Serum metabolites in the STAM mouse model of fatty liver to liver cancer, streptozotocin versus vehicle from 4 to 16 weeks of age

The STAM model gives male mice a low dose of streptozotocin shortly after birth, here at 15 days of age. The drug destroys insulin-producing pancreatic β-cells, and feeding a high-fat diet afterwards drives fatty liver, steatohepatitis, fibrosis and eventually hepatocellular carcinoma. Control mice received vehicle, and both groups were switched to the high-fat diet at 4 weeks of age. Serum was taken by cardiac puncture at a fixed time of day (ZT8) at 4, 7, 10 and 16 weeks and profiled by untargeted LC-MS.

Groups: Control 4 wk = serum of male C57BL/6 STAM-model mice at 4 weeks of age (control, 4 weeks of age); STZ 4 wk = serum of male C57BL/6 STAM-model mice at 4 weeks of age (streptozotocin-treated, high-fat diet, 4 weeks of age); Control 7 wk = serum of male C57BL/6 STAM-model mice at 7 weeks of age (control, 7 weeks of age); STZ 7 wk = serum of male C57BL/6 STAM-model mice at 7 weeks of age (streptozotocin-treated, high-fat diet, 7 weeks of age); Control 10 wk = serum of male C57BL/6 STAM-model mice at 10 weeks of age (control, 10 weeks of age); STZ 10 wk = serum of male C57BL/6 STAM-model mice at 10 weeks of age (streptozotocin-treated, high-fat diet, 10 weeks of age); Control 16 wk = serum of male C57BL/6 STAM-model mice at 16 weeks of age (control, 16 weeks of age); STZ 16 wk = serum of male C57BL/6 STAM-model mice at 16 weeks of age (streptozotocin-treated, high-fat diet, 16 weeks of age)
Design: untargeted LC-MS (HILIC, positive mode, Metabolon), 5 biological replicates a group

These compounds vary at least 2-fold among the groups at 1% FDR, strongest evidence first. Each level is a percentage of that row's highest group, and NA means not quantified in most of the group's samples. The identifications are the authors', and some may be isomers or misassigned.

metabolite,Control 4 wk,STZ 4 wk,Control 7 wk,STZ 7 wk,Control 10 wk,STZ 10 wk,Control 16 wk,STZ 16 wk
Stachydrine,63,100,<1,<1,<1,<1,<1,<1
"2,6-Dihydroxybenzoic acid",34,100,<1,<1,<1,<1,<1,<1
Trigonelline,69,100,<1,<1,4,<1,9,<1
Cinnamoylglycine,93,100,2,2,5,2,2,2
N-delta-Acetylornithine,67,100,2,5,2,2,2,5
Ergothioneine,100,90,18,13,13,5,3,3
3-Hydroxypyridine sulfate,37,100,<1,2,2,1,1,2
Hippuric acid,47,100,6,2,5,4,3,3
Cer 18:0;O3/16:0,4,8,23,100,21,34,26,54
3-Hydroxybutyric acid,3,4,2,100,3,6,6,75
"1,5-Anhydroglucitol",36,2,71,1,79,3,100,3
4-Guanidinobutanoic acid,34,100,4,8,4,5,7,9
5-Aminovaleric acid betaine,100,91,18,39,14,18,10,32
HexCer 18:1;O2/18:0,8,7,11,52,10,52,9,100
DG 16:0_18:1 (tentative),9,9,17,100,15,35,23,91
CAR 18:0,7,9,15,60,19,100,16,69
SM 36:0;O2 (tentative),7,11,19,58,19,70,21,100
p-Cresol sulfate,4,4,84,97,82,100,72,88
Gluconic acid,15,46,8,100,9,17,9,18
Cer 18:1;O2/18:0 (tentative),9,13,14,100,15,41,18,84
2-Hydroxybutyric acid or 2-Hydroxyisobutyric acid,10,16,21,100,20,38,31,86
DG 18:1_18:1 (tentative),18,11,23,97,22,43,35,100
Cer 38:1;O2 (tentative),15,11,48,97,59,69,65,100
Cer 18:0;O2/16:0,6,10,25,100,14,43,28,62
PE 18:0/18:1,8,11,31,100,29,30,32,57
3-Hydroxyadipic acid,5,8,11,63,9,11,15,100
DG 16:0_20:4 (tentative),6,9,20,83,16,31,14,100
EPA,67,100,8,36,8,7,8,19
Campesterol,50,100,11,49,9,24,13,51
4-Hydroxyphenylacetic acid sulfate,100,33,12,16,9,27,13,8
DG 16:0_22:6 (tentative),14,15,13,100,10,28,10,61
12-HEPE,52,100,9,27,12,17,13,14
Perfluorooctanesulfonic acid,87,100,26,60,24,25,15,21
SM 39:1;O2 (tentative),10,8,71,30,100,43,93,26
DG 18:1_20:4 (tentative),18,14,44,100,33,43,39,92
Indoxyl sulfate,99,100,23,33,15,31,14,27
Leucylhydroxyproline (tentative),100,84,47,18,33,39,23,12
Isoleucylhydroxyproline (tentative),100,80,51,22,33,34,24,15
Homocitrulline,80,100,22,31,17,32,25,42
Cholesterol sulfate,20,40,52,86,52,72,54,100
alpha-Ketoglutaramate (tentative),31,100,17,19,17,17,14,18
DG 18:1_18:2,21,21,19,100,15,31,25,71
Indoleacetylglycine,69,100,30,40,18,29,27,23
4-Vinylphenol sulfate,18,91,22,100,19,26,12,26
2-Methylbutyrylglycine,13,17,13,81,16,31,23,100
Pro-Hyp-Pro,100,71,40,18,35,43,22,11
DG 18:0_18:2 (tentative),13,23,13,100,12,29,17,66
N-Acetylhomocitrulline,36,62,24,100,15,53,28,68
Indolepropionic acid,37,100,10,13,9,11,10,17
CAR 20:0 (tentative),10,11,30,39,32,100,31,46
DG 16:0_18:2 (tentative),23,25,20,100,16,32,24,77
"12,13-DiHOME",39,100,9,17,24,10,25,13
DG 34:3 (tentative),33,29,17,100,14,30,26,83
DG 18:2_22:6 (tentative),100,97,27,78,14,28,14,56
CAR 18:1;OH,17,24,17,100,28,44,27,83
Cer 18:1;O2/16:0,13,21,19,100,20,40,23,58
N6-Methyllysine,88,100,32,57,31,42,23,42
DG 18:2_18:2 (tentative),40,56,20,100,16,24,22,61
Dimethylglycine,44,62,27,100,29,60,25,99
FA 16:3,53,100,12,24,9,8,14,12
5-Hydroxylysine,95,100,47,25,30,36,26,21
PE 18:0/18:2 (tentative),16,33,39,100,34,42,41,70
Indoleacrylic acid,48,100,19,19,8,15,16,15
CAR 22:0 (tentative),20,20,76,70,83,100,86,71
SM 39:2;O2 (tentative),15,13,87,29,100,40,94,37
Ribose,51,100,17,25,10,20,9,19
N-Monomethylarginine,75,100,34,27,34,39,20,22
2-Hydroxyisovaleric acid,21,28,43,100,44,83,46,79
CAR 20:1 (tentative),14,15,25,49,35,100,33,71
3-Methoxytyrosine,77,100,29,15,39,43,25,23
N-Acetylleucine,19,40,15,100,12,27,12,72
Sarcosine,42,100,23,79,14,39,23,76
2-Aminobutyric acid,21,38,24,100,30,48,23,95
trans-4-Hydroxyproline,100,59,56,21,44,38,30,20
Cer 18:2;O2/22:0 (tentative),23,16,64,59,71,59,100,68
gamma-Glutamyl-epsilon-lysine,92,100,23,18,32,61,38,18
N2-Acetyllysine,59,100,25,34,21,28,26,35
MG 22:6,28,22,17,100,20,30,17,88
Cytosine,93,100,17,57,14,35,18,29
N-Acetylphenylalanine,51,83,28,100,22,57,16,59
N-Acetyltyrosine,28,47,43,100,18,55,9,38
Tricarballylic acid,45,100,21,18,11,10,21,38
CAR 16:0;OH,26,28,21,92,31,53,29,100
N-Acetylglutamic acid,14,22,21,59,14,23,23,100
gamma-Tocopherol or beta-Tocopherol,22,55,15,100,12,46,27,92
Isovalerylglycine,30,32,18,76,15,42,23,100
4-Hydroxyhippuric acid,100,89,41,23,33,24,38,17
LPG 18:2 (tentative),10,15,47,100,32,24,26,51
DG 18:2_18:3 (tentative),78,95,25,100,19,27,30,64
N-Acetylputrescine,31,100,18,20,22,32,16,22
PE 18:0/20:4,25,29,45,100,41,53,39,77
PE P-18:0/20:4 (tentative),25,27,57,100,54,75,58,86
"9,10-DiHOME",36,100,15,27,23,12,32,28
LPG 18:0,16,14,34,65,31,41,100,43
3-Hydroxyisovaleric acid,19,22,38,100,42,69,38,64
SM 18:1;O2/22:0 (tentative),26,14,100,41,97,79,94,56
HexCer 16:1;O2/24:1 or HexCer 18:1;O2/22:1 (tentative),46,9,71,36,50,73,47,100
N1-Methyl-4-pyridone-3-carboxamide,86,93,66,73,58,100,11,53
SM 37:1;O2 (tentative),18,20,79,67,100,60,82,69
FA 22:3 (tentative),13,13,37,57,26,42,31,100
Oxindole,96,100,18,29,17,28,12,32
MG 14:0,18,18,19,100,13,21,19,88
CAR 18:1,21,28,26,81,37,89,37,100
CAR 18:1;DC (tentative),38,100,27,14,31,23,30,23
N-Acetylisoleucine,28,48,22,100,15,32,23,70
DG 18:2_20:4 (tentative),22,23,40,100,23,33,31,72
Cholesterol,23,27,38,81,39,74,38,100
N-Acetylhistidine,59,75,38,100,25,52,29,72
MG 16:0,23,18,29,100,19,35,29,95
Fructosyllysine,37,100,29,52,15,47,19,48
myo-Inositol,89,100,38,40,38,44,34,28
2-Hydroxyisocaproic acid,19,31,26,100,28,44,27,81
CAR 6:0;DC,22,29,48,86,57,55,59,100
MG 18:1,25,18,31,94,21,32,30,100
CAR 18:3 (tentative),38,100,21,78,27,47,29,65
PC 16:0/18:0,35,29,74,98,72,73,86,100
Ursocholic acid,23,100,7,12,9,8,4,12
N1-Methyl-2-pyridone-5-carboxamide,91,100,72,66,59,81,14,58
2-Amino-p-cresol sulfate,100,10,60,56,62,73,42,22
4-Methylcatechol sulfate,46,100,18,12,11,15,11,14
Imidazolepropionic acid,52,100,9,14,10,9,17,15
N6-Carboxymethyllysine,46,100,23,24,18,19,25,23
MG 22:6 (tentative),28,22,19,100,21,25,18,85
5-(Galactosylhydroxy)lysine,100,94,59,51,51,49,43,25
N-Stearoyltaurine,30,36,54,96,55,100,54,92
PC 18:0/18:1,35,33,73,99,65,79,72,100
SM 18:2;O2/24:2 (tentative),82,100,40,38,34,38,36,28
Methylphosphate,52,100,41,42,33,33,39,29
HexCer 18:1;O2/16:0,27,27,29,74,30,69,29,100
Allantoic acid,63,100,24,30,27,48,21,29
CAR 4:0;OH,28,29,26,73,32,24,32,100
3-(4-Hydroxyphenyl)lactic acid,28,35,38,91,24,85,28,100
Picolinic acid,39,100,31,57,14,38,31,26
PE P-18:0/18:1,29,34,78,100,78,73,84,76
Indoleacetic acid,52,100,29,58,22,33,22,28
4-Vinylguaiacol sulfate,16,100,28,71,22,31,16,16
Glycolic acid,34,37,47,25,60,29,100,25
CAR 17:0 (tentative),24,44,22,67,36,100,31,64
alpha-Tocopherol,23,32,19,100,22,61,30,85
3-Hydroxyoleic acid (tentative),21,21,42,90,61,41,56,100
SM 18:0;O2/22:0 (tentative),30,24,76,56,77,97,100,87
HexCer 18:2;O2/22:0 (tentative),35,22,100,50,88,91,82,75
N-Acetylcitrulline,35,67,31,100,27,59,27,75
Sedoheptulose,46,100,25,34,28,35,26,26
Decadienedioic acid (tentative),23,18,16,100,30,45,32,44
gamma-Glutamylleucine,27,40,26,88,18,39,24,100
N4-Acetylcytidine,55,100,30,54,32,70,22,45
CAR 24:0 (tentative),36,32,76,84,82,100,80,71
Thiamine,54,100,45,46,30,47,27,50
Hexadecanedioic acid,16,35,41,85,30,43,52,100
CAR 20:2 (tentative),25,45,33,82,46,100,40,78
PC P-16:0/18:2 (tentative),49,82,76,40,92,64,100,27
gamma-Glutamylisoleucine (tentative),33,39,30,85,23,40,27,100
N6-Acetyllysine,77,100,47,54,43,64,35,48
LPE 20:4 (tentative),48,45,56,100,49,56,36,87
Octadecanedioic acid,24,47,40,92,41,49,58,100
CAR 16:0,33,30,26,75,35,100,33,83
FA 20:2,24,41,37,100,37,37,45,92
Suberic acid,32,84,57,91,45,51,100,80
2-Hydroxy-3-methylvaleric acid,22,49,18,100,25,54,16,76
Stearic acid,34,48,49,100,55,57,53,94
MG 17:1 (tentative),35,30,31,81,21,37,37,100
Glutaric acid,24,28,25,63,25,17,54,100
2-Aminooctanoic acid,54,68,94,30,91,57,100,48
PI 18:0/20:4,48,39,67,87,62,78,56,100
Nicotinamide N-oxide,100,39,73,20,93,34,14,25
LPE 18:2 (tentative),33,53,50,100,39,42,47,69
SM 35:1;O2,32,45,63,100,79,76,71,93
CAR 24:1 (tentative),37,33,80,86,82,100,89,68
LPG 16:0 (tentative),17,18,46,78,39,31,100,41
gamma-Glutamylvaline,37,39,31,88,24,46,31,100
SM 18:1;O2/22:1 or SM 18:2;O2/22:0 or SM 16:1;O2/24:1 (tentative),42,22,97,36,100,63,93,46
FA 10:0,33,31,61,98,67,56,76,100
4-Acetamidobutanoic acid,66,100,32,55,22,73,39,42
FA 14:1,24,23,38,94,51,38,54,100
Methionine sulfoxide,38,100,26,29,17,16,20,25
Cer 42:3;O2 (tentative),76,72,34,95,37,55,42,100
3-Amino-2-piperidone,52,100,35,45,22,32,43,33
Methylsuccinic acid,63,100,35,28,26,28,35,40
CAR 15:0 (tentative),52,89,28,91,41,100,40,85
3-Methylglutaconic acid,36,69,41,100,29,53,35,78
3-Hydroxysuberic acid,30,31,81,100,56,59,99,80
CAR 4:0,36,43,24,61,23,25,33,100
Arabonic acid or Xylonic acid,54,100,42,63,38,59,43,45
PC 18:2/18:3 (tentative),43,100,36,82,40,33,40,48
LPE P-18:0 (tentative),27,28,37,52,47,51,100,46
Carboxyethyl-GABA,65,100,43,43,43,36,48,38
Orotic acid,39,61,47,98,43,88,38,100
Citronellic acid,17,12,50,20,36,21,100,17
Pyridoxal,63,97,53,100,38,68,41,88
SM 18:0;O2/16:0 (tentative),36,46,70,89,70,95,68,100
2-Aminoheptanoic acid,53,100,32,37,34,32,23,49
FA 18:3,62,100,22,71,24,5,32,31
14-HDoHE or 17-HDoHE,58,100,21,65,27,53,30,48
DG 16:1_20:4 (tentative),23,16,43,100,24,21,32,37
FA 22:5,22,28,51,59,41,44,47,100
5-Methylcytidine,93,91,80,34,100,67,80,28
CAR 18:2 (tentative),48,100,32,100,36,93,37,100
Mevalonolactone,28,27,34,100,28,38,30,63
PC 18:2/20:4 (tentative),35,48,95,97,86,73,90,100
N-alpha-Acetylornithine,80,100,41,53,22,29,37,48
CAR 14:0,46,51,26,75,34,100,32,76
Argininic acid (tentative),34,49,49,64,40,51,100,94
Mannonic acid (tentative),59,99,42,100,38,83,45,79
Maleic acid,69,100,29,25,13,23,16,21
CAR 16:1 (tentative),37,37,27,77,33,92,39,100
Imidazoleacetic acid,62,100,38,32,28,60,30,39
gamma-Glutamylcitrulline (tentative),69,97,29,82,30,77,18,100
2'-O-Methylcytidine,60,100,38,55,50,67,35,48
PC 16:0/20:4,52,45,80,95,71,83,71,100
Imidazolelactic acid,43,36,97,58,72,100,70,91
"N6,N6-Dimethyllysine",84,100,46,57,55,76,42,44
CAR 5:0,49,100,33,61,25,56,38,95
SM 33:1;O2 (tentative),39,42,69,72,84,62,100,81
Pipecolic acid,65,100,35,29,34,56,31,36
PI 18:0/18:2,37,50,86,100,99,75,94,92
Cystathionine,42,100,30,37,37,67,30,30
N-Acetylvaline,32,54,35,100,32,49,33,71
MG 15:0,70,72,27,100,33,35,31,77
CMP,97,33,100,52,84,55,86,15
gamma-Glutamyltyrosine,52,58,59,100,36,78,27,90
N-Acetylasparagine,40,80,52,100,34,79,47,81
Phenyllactic acid,32,63,36,65,25,83,26,100
1-Methylnicotinamide,91,100,41,36,60,50,17,70
Phenylacetylglycine,100,28,28,26,20,33,23,23
Formiminoglutamic acid,39,100,34,54,13,36,38,36
SM 38:2;O2 (tentative),46,27,100,50,98,70,81,50
FA 16:2,56,97,26,100,30,11,40,59
N-Acetylglucosaminylasparagine,86,100,69,49,66,66,67,33
Carnitine,100,78,65,28,72,55,67,41
7-Methylguanine,74,100,38,53,49,61,37,48
MG 18:2,47,52,27,100,28,30,36,88
Deoxycarnitine,64,100,46,33,48,46,41,32
Phenol sulfate,32,100,28,41,17,46,18,28
PE 16:0/18:1,25,32,61,100,47,51,69,78
CAR 20:3 (tentative),41,84,36,86,50,87,37,100
Adenine,30,25,47,37,55,28,100,73
N-Acetyl-2-aminoadipic acid,28,34,39,80,31,38,34,100
3-Indoleglyoxylic acid,52,100,38,45,27,29,33,29
3-Phosphoglyceric acid,100,51,47,25,24,18,59,21
Glucuronic acid,65,100,39,65,41,56,35,67
ADMA or SDMA,72,100,55,54,58,75,41,45
Sphinganine,45,76,43,100,33,54,41,82
MG 20:3,58,52,35,73,32,58,32,100
gamma-Glutamylmethionine,39,57,30,64,20,68,14,100
Indolelactic acid,44,90,40,90,33,75,36,100
N-Acetylarginine,60,100,47,74,37,71,44,79
PC 14:0/20:4 (tentative),35,32,63,80,59,60,49,100
FA 22:3,31,49,40,88,39,51,50,100
Stearoyl ethanolamide,46,61,73,100,87,87,82,99
3-Hydroxy-3-methylglutaric acid,39,76,33,100,31,40,40,58
Biliverdin,89,80,93,30,100,36,62,29
FA 11:1,67,100,53,45,52,36,51,21
5'-Methylthioadenosine,100,79,72,50,51,46,62,36
Sebacic acid,30,82,43,100,34,50,41,78
Hydroxyasparagine (tentative),100,86,65,44,62,65,49,38
Octadecadienedioic acid (tentative),22,100,45,88,27,56,47,73
FA 22:4,27,33,44,100,55,49,38,93
N-Acetyl-3-methylhistidine (tentative),41,33,29,59,43,52,59,100
Octadecenedioic acid,41,100,29,52,27,35,34,58
N-Acetylglycine,33,42,27,100,61,43,46,62
FA 22:2,37,72,56,95,51,57,51,100
CAR 20:4,50,100,39,71,55,81,34,73
PC P-16:0/16:0 (tentative),61,57,83,36,75,70,100,38
PC 16:0/18:3 (tentative),32,29,77,100,69,52,70,87
1-Methyl-4-imidazoleacetic acid,40,100,35,60,32,72,29,45
gamma-Glutamylalanine,84,100,59,71,32,100,33,83
N-Glycolylneuraminic acid,100,95,59,69,47,43,56,33
FA 24:6,89,94,48,96,34,50,39,100
Allantoin,91,100,48,53,53,80,44,58
3-Hydroxypropylmercapturic acid,30,47,93,70,76,63,100,75
MG 16:1 (tentative),79,33,37,100,32,36,54,100
Hydroxytrimethyllysine (tentative),70,100,45,44,40,58,36,38
Phenylacetyltaurine,92,30,67,100,36,70,78,69
PE P-16:0/18:1 (tentative),73,82,80,46,79,56,100,36
Valine,38,57,48,100,37,51,45,88
Pimeloylcarnitine or 3-Methyladipoylcarnitine,27,17,81,86,45,54,62,100
Ribonic acid,57,73,52,96,38,100,36,69
13-HODE or 9-HODE,36,64,38,100,31,28,65,71
Phosphoethanolamine,100,80,84,42,69,48,76,28
2-O-Methylascorbic acid,61,49,71,91,53,91,78,100
Pentadecanoic acid,75,100,36,63,42,24,48,49
Heme,60,45,100,23,72,27,77,19
FA 20:1,34,44,52,100,72,50,86,99
Hydantoin-5-propionic acid,39,48,79,100,26,59,68,65
LPE P-16:0 (tentative),43,45,40,44,44,48,100,39
Kynurenic acid,41,68,72,49,47,58,100,33
N-Acetylglucosamine 6-phosphate,100,98,81,53,59,32,79,43
LPC 20:4 (tentative),60,41,78,94,90,73,64,100
3-Hydroxydodecanoic acid,32,27,56,82,74,58,72,100
16-Hydroxypalmitic acid,35,43,71,97,60,43,100,88
1-Methylinosine,82,100,55,62,69,93,50,41
MG 20:4,37,32,39,91,46,44,40,100
2-Hydroxyadipic acid,31,45,38,100,32,33,53,94
PC P-16:0/20:4 (tentative),38,46,73,48,100,76,87,54
Salicylic acid,100,56,50,26,24,18,35,25
PE 18:2_18:2 (tentative),31,100,51,81,30,37,47,50
SM 18:2;O2/18:1 (tentative),46,42,88,100,95,78,98,86
N-Acetyltryptophan,48,100,46,68,57,54,38,65
1-Pyrroline-5-carboxylic acid,100,99,42,38,22,31,36,28
Guanosine,100,24,49,67,38,92,24,21
PE 18:1/18:2 (tentative),31,54,56,100,51,44,56,58
3-Methylcrotonylglycine,52,62,32,100,32,43,45,79
MG 18:3,60,82,27,100,32,22,39,66
7alpha-Hydroxy-3-oxo-4-cholestenoic acid,51,100,71,39,85,53,64,64
N-Acetylaspartylglutamic acid,87,100,37,42,47,42,43,21
Indole-3-carboxaldehyde,54,100,46,79,35,39,38,38
CAR 12:0,38,61,39,100,46,75,42,79
Cer 18:2;O2/16:0 (tentative),38,51,60,99,54,61,74,100
1-Ribosylimidazoleacetic acid (tentative),88,100,49,27,32,80,55,36
C-Glycosyltryptophan,100,94,84,66,78,72,71,41
1-Methyladenosine,91,100,52,52,55,80,56,41
FA 15:0,92,100,39,59,40,39,48,50
2-Hydroxy-4-(methylthio)butanoic acid,27,100,39,62,28,43,34,66
Isocaproylglycine,42,22,28,93,28,27,66,100
5-Hydroxyindoleacetic acid,47,100,39,34,36,46,35,31
CAR 14:1 (tentative),43,63,36,100,51,74,44,90
1-Methylhistamine,50,56,97,38,80,57,100,48
FA 20:3,44,68,32,100,37,38,47,83
"5,6-Dihydrouridine",83,100,52,54,56,92,45,52
Adipic acid,46,61,64,97,55,50,98,100
SM 40:3;O2 (tentative),69,45,100,36,82,64,83,52
2-Hydroxypalmitic acid,75,100,51,51,64,54,55,44
FA 19:1,48,69,42,100,47,40,63,87
3-Hydroxytetradecanoic acid,35,31,71,100,79,67,75,100
DHA,87,97,36,100,36,47,49,78
5-Methylthioribose (tentative),100,68,69,49,75,75,81,41
SM 18:1;O2/18:1 or SM 18:2;O2/18:0,47,48,84,100,82,85,80,89
FA 12:1,57,36,54,80,72,45,100,86
FA 17:0,43,68,37,100,49,39,52,71
3-Ureidoisobutyric acid,25,66,46,69,50,80,100,55
gamma-Glutamylglycine,84,100,56,63,54,85,41,47
CAR 10:1,72,100,41,45,53,45,45,35
Carnosine,53,100,48,77,57,47,58,34
Fructose,39,92,58,98,63,100,57,64
PE 18:0/22:6 (tentative),51,55,44,100,37,48,37,55
Oleic acid or Vaccenic acid,42,51,39,100,47,24,69,78
FA 20:0,40,65,76,93,64,71,82,100
DG 18:0/20:4 (tentative),45,40,58,100,54,57,61,95
PE 18:1/20:4 (tentative),57,46,78,87,78,79,66,100
S-Methylcysteine,48,57,33,100,51,65,36,84
Proline,44,65,60,100,41,61,38,71
"N,N-Dimethyl-Pro-Pro",72,100,53,64,56,57,58,43
2-Hydroxydecanoic acid,49,93,100,48,59,47,84,42
FA 19:0,69,100,42,61,62,49,59,49
Methionine,51,100,55,45,44,45,37,44
4-Pyridoxic acid,60,100,41,43,29,44,40,40
Indole-3-carboxylic acid,66,100,79,57,85,62,76,44
Succinylcarnitine,42,38,100,34,75,39,98,36
Pantoic acid,43,78,41,100,32,57,47,86
3-Methylhistidine,51,46,61,51,60,77,79,100
2-Hydroxyarachidic acid (tentative),46,52,56,52,100,52,93,48
Thioproline,100,56,82,56,81,44,88,41
Dodecanedioic acid,36,68,45,92,42,60,45,100
Deoxycytidine,71,77,88,53,100,95,72,49
Xanthosine,49,34,100,41,73,35,100,60
N6-Carbamoylthreonyladenosine,70,100,47,62,62,75,49,49
Putrescine,71,100,88,35,84,76,72,63
Valerylglycine,46,100,44,52,36,33,94,57
Tiglylglycine,38,40,36,100,32,39,67,92
Tyrosine,62,73,100,91,55,82,47,80
SM 18:2;O2/16:0 or SM 18:1;O2/16:1 (tentative),56,48,98,94,99,85,100,94
Hypotaurine,100,95,90,70,68,66,59,38
"N2,N2-Dimethylguanosine",83,95,74,55,100,94,63,50
Phosphate,88,100,83,60,61,54,81,47
3-Hydroxyhexadecanoic acid,59,42,65,100,80,61,78,98
Thiamine monophosphate,100,78,76,71,54,62,58,41
HexCer 18:1;O2/23:1 or HexCer 17:1;O2/24:1 (tentative),59,41,86,61,94,100,76,99
Quinolinic acid,37,42,60,100,40,52,66,54
Aspartic acid,85,71,100,43,77,50,90,52
Anserine,62,100,45,72,68,48,76,44
LPE P-18:1 (tentative),46,61,48,73,52,76,100,67
Serotonin,100,92,87,49,89,73,85,49
"N6,N6,N6-Trimethyllysine",88,100,72,60,81,76,67,50
Succinic acid,60,50,92,59,82,46,97,100
Itaconic acid,46,60,44,79,42,42,52,100
Ethylmalonic acid,58,100,50,49,56,63,55,45
3-Ureidopropionic acid,49,75,57,75,45,97,100,94
LPC 16:1 (tentative),100,68,58,60,59,49,70,64
Homoarginine,100,75,83,61,67,79,55,49
"cis-3,4-Methyleneheptanoylcarnitine",71,100,93,49,99,78,91,57
CAR 3:0,70,100,66,54,49,51,84,83

Diet-related compounds such as stachydrine, trigonelline, ergothioneine, hippuric acid and cinnamoylglycine are highest at 4 weeks in both groups and fall sharply later, which fits the change from standard chow to the high-fat diet. 1,5-Anhydroglucitol stays far lower in streptozotocin-treated mice at every age, and 3-hydroxybutyrate peaks in treated mice at 7 and 16 weeks, both consistent with uncontrolled diabetes. Several ceramides, diacylglycerols and other complex lipids are highest in treated mice at 7 and 16 weeks.